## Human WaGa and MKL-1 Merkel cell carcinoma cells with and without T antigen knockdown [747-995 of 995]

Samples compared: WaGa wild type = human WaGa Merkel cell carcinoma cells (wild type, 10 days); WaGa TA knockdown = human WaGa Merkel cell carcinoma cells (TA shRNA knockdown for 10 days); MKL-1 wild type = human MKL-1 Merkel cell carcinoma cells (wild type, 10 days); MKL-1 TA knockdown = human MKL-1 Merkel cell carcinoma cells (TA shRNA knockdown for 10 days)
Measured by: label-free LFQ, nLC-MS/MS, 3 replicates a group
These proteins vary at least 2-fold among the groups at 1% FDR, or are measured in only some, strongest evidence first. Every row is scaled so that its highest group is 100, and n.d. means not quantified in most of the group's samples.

symbol	protein name	WaGa wild type	WaGa TA knockdown	MKL-1 wild type	MKL-1 TA knockdown
BPHL	Serine hydrolase BPHL	90	100	69	49
LNPK	Endoplasmic reticulum junction formation protein lunapark	48	59	100	89
ITGB1	Integrin beta-1	77	48	100	90
RDH14	Retinol dehydrogenase 14	98	100	47	85
MIA2	Melanoma inhibitory activity protein 2	100	69	45	44
HEATR5B	HEAT repeat-containing protein 5B	35	42	55	100
NFATC2IP	NFATC2-interacting protein	72	48	100	94
NOP14	Nucleolar protein 14	35	54	100	63
DOP1B	Protein DOP1B	51	40	89	100
RAB3D	Ras-related protein Rab-3D	55	100	75	42
PLBD2	Putative phospholipase B-like 2	49	100	58	47
ATG9A	Autophagy-related protein 9A	39	69	77	100
CHMP4A	Charged multivesicular body protein 4a	100	66	56	45
WDR26	WD repeat-containing protein 26	79	100	47	46
HDDC2	5'-deoxynucleotidase HDDC2	42	55	100	95
COX5A	Cytochrome c oxidase subunit 5A, mitochondrial	100	73	70	49
TJP1	Tight junction protein 1	45	53	100	97
AMPD2	AMP deaminase 2	59	50	79	100
TOM1	Target of Myb1 membrane trafficking protein	40	100	42	70
UBE2S	Ubiquitin-conjugating enzyme E2 S	100	n.d.	54	44
SMNDC1	Survival of motor neuron-related-splicing factor 30	100	63	37	72
HNRNPK	Heterogeneous nuclear ribonucleoprotein K	93	100	50	64
CPPED1	Serine/threonine-protein phosphatase CPPED1	81	100	92	46
RRP8	Ribosomal RNA-processing protein 8	65	100	48	49
PRKRA	Interferon-inducible double-stranded RNA-dependent protein kinase activator A	78	100	45	63
ZNF326	DBIRD complex subunit ZNF326	100	88	48	47
FLOT1	Flotillin-1	47	65	100	74
FBLL1	RNA 2'-O-methyltransferase FBLL1	70	100	43	47
KGD4	Alpha-ketoglutarate dehydrogenase component 4	100	91	53	49
PTPN1	Tyrosine-protein phosphatase non-receptor type 1	100	72	61	47
PTPMT1	Phosphatidylglycerophosphatase and protein-tyrosine phosphatase 1	43	44	69	100
TUBG1/TUBG2	Tubulin gamma-1 chain	97	49	100	73
YME1L1	ATP-dependent zinc metalloprotease YME1L1	81	100	52	43
SLC35E1	Solute carrier family 35 member E1	100	50	n.d.	39
DAGLB	Diacylglycerol lipase-beta	49	53	89	100
ARID1B	AT-rich interactive domain-containing protein 1B	100	100	48	50
VAPB	Vesicle-associated membrane protein-associated protein B/C	100	84	44	51
APIP	Methylthioribulose-1-phosphate dehydratase	76	100	95	46
CDKN2AIP	CDKN2A-interacting protein	88	100	49	67
NR2C2AP	Nuclear receptor 2C2-associated protein	100	43	49	52
NOC3L	Nucleolar complex protein 3 homolog	50	61	100	92
ERH	Enhancer of rudimentary homolog	100	83	51	45
PURA	Transcriptional activator protein Pur-alpha	52	100	43	50
DOCK10	Dedicator of cytokinesis protein 10	50	41	100	72
SH3BGRL3	SH3 domain-binding glutamic acid-rich-like protein 3	34	50	52	100
PDLIM1	PDZ and LIM domain protein 1	100	45	n.d.	n.d.
RTN3	Reticulon-3	100	42	67	39
CACYBP	Calcyclin-binding protein	100	49	86	84
RASAL1	RasGAP-activating-like protein 1	48	100	54	39
USP34	Ubiquitin carboxyl-terminal hydrolase 34	45	52	83	100
ALG5	Dolichyl-phosphate beta-glucosyltransferase	65	45	95	100
PMM2	Phosphomannomutase 2	61	49	71	100
SPPL2A	Signal peptide peptidase-like 2A	92	100	75	44
SLC16A7	Monocarboxylate transporter 2	51	40	100	61
HSD17B8	(3R)-3-hydroxyacyl-CoA dehydrogenase	59	100	60	47
ATP1B3	Sodium/potassium-transporting ATPase subunit beta-3	83	50	100	79
UTP14A	U3 small nucleolar RNA-associated protein 14 homolog A	42	74	100	86
ACOX1	Peroxisomal acyl-coenzyme A oxidase 1	47	75	83	100
SP3	Transcription factor Sp3	100	80	47	43
SEPTIN8	Septin-8	50	46	77	100
KIF5B	Kinesin-1 heavy chain	100	79	50	52
CLINT1	Clathrin interactor 1	100	75	50	48
ATM	Serine-protein kinase ATM	47	57	85	100
UBXN6	UBX domain-containing protein 6	43	100	50	46
AKAP8L	A-kinase anchor protein 8-like	70	100	45	51
DCAF1	DDB1- and CUL4-associated factor 1	49	59	98	100
DCP1A	mRNA-decapping enzyme 1A	48	76	84	100
EIF2A	Eukaryotic translation initiation factor 2A	100	49	77	65
TOMM6	Mitochondrial import receptor subunit TOM6 homolog	84	100	39	40
SAFB2	Scaffold attachment factor B2	86	100	45	86
ACIN1	Apoptotic chromatin condensation inducer in the nucleus	65	100	48	73
ASPSCR1	Tether containing UBX domain for GLUT4	63	47	100	90
GUK1	Guanylate kinase	49	100	72	88
RNF31	E3 ubiquitin-protein ligase RNF31	75	100	50	48
LSR	Lipolysis-stimulated lipoprotein receptor	100	58	44	49
THYN1	Thymocyte nuclear protein 1	47	66	61	100
HPDL	4-hydroxyphenylpyruvate dioxygenase-like protein	100	98	72	50
TRAPPC3	Trafficking protein particle complex subunit 3	52	50	100	96
SPTLC2	Serine palmitoyltransferase 2	100	51	91	49
SHTN1	Shootin-1	67	50	78	100
COG5	Conserved oligomeric Golgi complex subunit 5	46	53	67	100
CPNE1	Copine-1	49	100	49	73
SIGIRR	Single Ig IL-1-related receptor	100	94	73	48
PAWR	PRKC apoptosis WT1 regulator protein	100	37	57	52
CNBP	CCHC-type zinc finger nucleic acid binding protein	100	60	45	43
DGKE	Diacylglycerol kinase epsilon	40	44	100	91
CWC15	Spliceosome-associated protein CWC15 homolog	72	100	43	49
MSI2	RNA-binding protein Musashi homolog 2	69	100	47	66
CCDC90B	Coiled-coil domain-containing protein 90B, mitochondrial	83	100	76	40
SNW1	SNW domain-containing protein 1	100	99	49	63
FAM20B	Glycosaminoglycan xylosylkinase	100	49	91	51
ZC3HAV1	Zinc finger CCCH-type antiviral protein 1	100	68	46	56
SYTL2	Synaptotagmin-like protein 2	42	n.d.	n.d.	100
MPG	DNA-3-methyladenine glycosylase	45	100	49	55
SKIC2	Superkiller complex protein 2	n.d.	49	81	100
POP4	Ribonuclease P protein subunit p29	35	100	56	38
CLGN	Calmegin	75	48	100	100
RBM12B	RNA-binding protein 12B	42	100	71	78
TUBGCP4	Gamma-tubulin complex component 4	61	47	80	100
NEFH	Neurofilament heavy polypeptide	68	44	96	100
HSD11B2	11-beta-hydroxysteroid dehydrogenase type 2	n.d.	n.d.	43	100
CAMK2G	Calcium/calmodulin-dependent protein kinase type II subunit gamma	43	58	87	100
H1-5	Histone H1.5	97	100	56	49
PEX11B	Peroxisomal membrane protein 11B	46	76	100	68
ATL2	Atlastin-2	46	44	100	99
FTL	Ferritin light chain	63	100	n.d.	n.d.
MZT2A/MZT2B	Mitotic-spindle organizing protein 2A	52	46	79	100
FRYL	Protein furry homolog-like	61	40	100	72
HSPA12A	Heat shock 70 kDa protein 12A	43	100	42	58
ADGRL3	Adhesion G protein-coupled receptor L3	40	65	71	100
RLIG1	RNA ligase 1	100	77	66	44
SRP14	Signal recognition particle 14 kDa protein	88	100	48	51
TBL3	Transducin beta-like protein 3	44	82	100	86
NUDT14	Uridine diphosphate glucose pyrophosphatase NUDT14	100	63	n.d.	46
NDUFA10	NADH dehydrogenase [ubiquinone] 1 alpha subcomplex subunit 10, mitochondrial	82	100	40	51
STK38	Serine/threonine-protein kinase 38	92	100	60	49
SF3B5	Splicing factor 3B subunit 5	100	62	43	47
COMMD2	COMM domain-containing protein 2	44	50	100	74
TXLNA	Alpha-taxilin	100	78	45	49
PPP6R2	Serine/threonine-protein phosphatase 6 regulatory subunit 2	39	62	100	71
LYPLA1	Acyl-protein thioesterase 1	65	100	48	76
SLC39A11	Zinc transporter ZIP11	n.d.	43	100	64
HDGF	Hepatoma-derived growth factor	87	100	49	65
MED16	Mediator of RNA polymerase II transcription subunit 16	48	73	80	100
SLC38A1	Sodium-coupled neutral amino acid symporter 1	98	100	44	38
RBM15B	Putative RNA-binding protein 15B	44	70	69	100
PDLIM3	PDZ and LIM domain protein 3	49	n.d.	79	100
EIF2S2	Eukaryotic translation initiation factor 2 subunit 2	100	65	47	47
YIPF5	Protein YIPF5	100	90	55	49
SEC62	Translocation protein SEC62	100	99	44	43
YY1	Transcriptional repressor protein YY1	100	77	45	49
ZNF512	Zinc finger protein 512	48	100	47	64
FAM98A	Protein FAM98A	100	88	52	50
PELP1	Proline-, glutamic acid- and leucine-rich protein 1	50	100	64	67
METTL14	N(6)-adenosine-methyltransferase non-catalytic subunit METTL14	46	77	68	100
ZWILCH	Protein zwilch homolog	39	n.d.	100	88
STK3	Serine/threonine-protein kinase 3	70	47	75	100
AKAP8	A-kinase anchor protein 8	84	100	45	56
RPS29	Small ribosomal subunit protein uS14	100	70	38	65
PSMG4	Proteasome assembly chaperone 4	57	42	100	43
MYT1	Myelin transcription factor 1	42	100	45	42
PTCD3	Small ribosomal subunit protein mS39	67	100	66	43
MRPS17	Small ribosomal subunit protein uS17m	100	89	55	47
KIAA0319L	Dyslexia-associated protein KIAA0319-like protein	42	48	100	72
BTAF1	TATA-binding protein-associated factor 172	72	100	49	84
BTF3L4	Transcription factor BTF3 homolog 4	100	69	46	52
THBS1	Thrombospondin-1	66	42	100	82
PRUNE2	Protein prune homolog 2	70	100	53	50
PARG	Poly(ADP-ribose) glycohydrolase	52	48	87	100
MORF4L1	Mortality factor 4-like protein 1	43	100	59	47
MYO18A	Unconventional myosin-XVIIIa	50	54	92	100
FHL1	Four and a half LIM domains protein 1	n.d.	47	62	100
MROH1	Maestro heat-like repeat-containing protein family member 1	58	100	42	56
GSE1	Genetic suppressor element 1	48	100	86	95
MAGEA9	Melanoma-associated antigen 9	46	100	n.d.	n.d.
MAP3K4	Mitogen-activated protein kinase kinase kinase 4	50	43	100	91
POLA2	DNA polymerase alpha subunit B	73	41	100	91
AFG2B	ATPase family gene 2 protein homolog B	52	40	72	100
RAB33A	Ras-related protein Rab-33A	100	87	41	n.d.
KCTD15	BTB/POZ domain-containing protein KCTD15	84	100	60	49
DNAJC19	Mitochondrial import inner membrane translocase subunit TIM14	100	88	63	45
IDH3G	Isocitrate dehydrogenase [NAD] subunit gamma, mitochondrial	45	100	50	53
FKBP1A	Peptidyl-prolyl cis-trans isomerase FKBP1A	95	100	52	44
PHF6	PHD finger protein 6	100	43	48	55
NOP10	H/ACA ribonucleoprotein complex subunit 3	100	88	70	49
NCS1	Neuronal calcium sensor 1	45	n.d.	88	100
CYB5B	Cytochrome b5 type B	100	45	83	49
ROCK2	Rho-associated protein kinase 2	45	45	53	100
WRN	Bifunctional 3'-5' exonuclease/ATP-dependent helicase WRN	48	n.d.	87	100
ATP5MJ	ATP synthase F(0) complex subunit j, mitochondrial	100	80	49	61
SMARCE1	SWI/SNF-related matrix-associated actin-dependent regulator of chromatin subfamily E member 1	100	77	50	61
SEC11C	Signal peptidase complex catalytic subunit SEC11C	100	95	52	50
SNRPD3	Small nuclear ribonucleoprotein Sm D3	91	100	62	50
LASP1	LIM and SH3 domain protein 1	n.d.	45	100	98
COA6	Cytochrome c oxidase assembly factor 6 homolog	55	100	47	53
JMJD6	Bifunctional arginine demethylase and lysyl-hydroxylase JMJD6	47	59	97	100
COMMD10	COMM domain-containing protein 10	100	56	48	51
TMEM168	Transmembrane protein 168	43	54	100	64
DIMT1	Dimethyladenosine transferase	55	49	90	100
VGF	Neurosecretory protein VGF	100	42	n.d.	n.d.
ANO8	Anoctamin-8	72	100	75	42
DUSP23	Dual specificity protein phosphatase 23	64	50	74	100
DDX56	Probable ATP-dependent RNA helicase DDX56	49	59	100	95
CUTA	Protein CutA	50	55	100	77
JPT2	Jupiter microtubule associated homolog 2	81	46	89	100
CADM4	Cell adhesion molecule 4	100	35	n.d.	n.d.
GGCT	Gamma-glutamylcyclotransferase	100	51	44	58
ECI2	Enoyl-CoA delta isomerase 2	100	94	67	48
MAPK8IP3	C-Jun-amino-terminal kinase-interacting protein 3	100	100	n.d.	53
HS2ST1	Heparan sulfate 2-O-sulfotransferase 1	81	49	100	92
SPNS1	Protein spinster homolog 1	49	100	80	81
CIAO2A	Cytosolic iron-sulfur assembly component 2A	48	n.d.	100	62
DHX38	Pre-mRNA-splicing factor ATP-dependent RNA helicase PRP16	49	65	100	98
HMOX1	Heme oxygenase 1	46	100	n.d.	n.d.
PHF5A	PHD finger-like domain-containing protein 5A	100	90	50	72
YBX1	Y-box-binding protein 1	100	85	52	47
CRBN	Protein cereblon	43	100	66	69
CARHSP1	Calcium-regulated heat-stable protein 1	100	44	90	66
NFIC	Nuclear factor 1 C-type	100	74	56	49
MAN2B2	Epididymis-specific alpha-mannosidase	57	100	61	43
ZBTB7B	Zinc finger and BTB domain-containing protein 7B	47	100	n.d.	n.d.
LIPA	Lysosomal acid lipase/cholesteryl ester hydrolase	46	100	69	68
ACTA1/ACTC1/ACTG2/…	Actin, alpha skeletal muscle	62	47	100	78
MYH14	Myosin-14	n.d.	n.d.	66	100
CTSA	Lysosomal protective protein	75	100	52	46
NCKIPSD	NCK-interacting protein with SH3 domain	47	63	100	84
S100A14	Protein S100-A14	51	100	n.d.	n.d.
WASHC5	WASH complex subunit 5	44	75	82	100
GCFC2	Intron Large complex component GCFC2	49	81	88	100
UNG	Uracil-DNA glycosylase	49	n.d.	100	73
CST3	Cystatin-C	60	100	n.d.	48
ELMOD2	ELMO domain-containing protein 2	48	56	91	100
MTPN	Myotrophin	50	51	86	100
PYCR1	Pyrroline-5-carboxylate reductase 1, mitochondrial	75	48	100	73
VKORC1	Vitamin K epoxide reductase complex subunit 1	n.d.	100	65	48
SVIP	Small VCP/p97-interacting protein	100	63	50	n.d.
ERF	ETS domain-containing transcription factor ERF	61	100	n.d.	49
CLTB	Clathrin light chain B	82	100	78	48
RPE	Ribulose-phosphate 3-epimerase	56	47	100	79
TRPT1	tRNA 2'-phosphotransferase 1	50	47	75	100
PCYOX1L	Prenylcysteine oxidase 1-like	47	98	100	57
KDSR	3-ketodihydrosphingosine reductase	100	69	68	48
TBCA	Tubulin-specific chaperone A	73	48	83	100
SLC4A7	Sodium bicarbonate cotransporter 3	64	49	100	64
FBXW9	F-box/WD repeat-containing protein 9	48	n.d.	75	100
ENAH	Protein enabled homolog	69	50	68	100
MMGT1	ER membrane protein complex subunit 5	100	60	61	49
F11R	Junctional adhesion molecule A	100	93	50	50
SMARCA2	SWI/SNF-related matrix-associated actin-dependent regulator of chromatin subfamily A member 2	58	48	100	89
ARMC6	Armadillo repeat-containing protein 6	100	81	65	50
CALR	Calreticulin	100	77	65	48
ZFR	Zinc finger RNA-binding protein	86	100	49	63
LYRM7	Complex III assembly factor LYRM7	100	50	84	72
LDB3	LIM domain-binding protein 3	n.d.	n.d.	63	100
RPL22L1	Ribosomal protein eL22-like	n.d.	n.d.	100	63
CHMP3	Charged multivesicular body protein 3	47	88	100	n.d.
CHMP1B	Charged multivesicular body protein 1b	n.d.	n.d.	44	100
SCGN	Secretagogin	86	100	n.d.	n.d.
S100A16	Protein S100-A16	60	100	n.d.	n.d.
SEC24D	Protein transport protein Sec24D	73	100	n.d.	n.d.
TES	Testin	100	82	n.d.	n.d.
SERPINB5	Serpin B5	86	100	n.d.	n.d.
MTAP	S-methyl-5'-thioadenosine phosphorylase	100	86	n.d.	n.d.
FMC1	Protein FMC1 homolog	87	100	n.d.	n.d.
SYNGR2	Synaptogyrin-2	n.d.	n.d.	89	100
ANXA11	Annexin A11	n.d.	n.d.	100	95
MIPEP	Mitochondrial intermediate peptidase	100	n.d.	n.d.	n.d.
MAN2C1	Alpha-mannosidase 2C1	n.d.	n.d.	n.d.	100
ATRIP	ATR-interacting protein	100	n.d.	n.d.	n.d.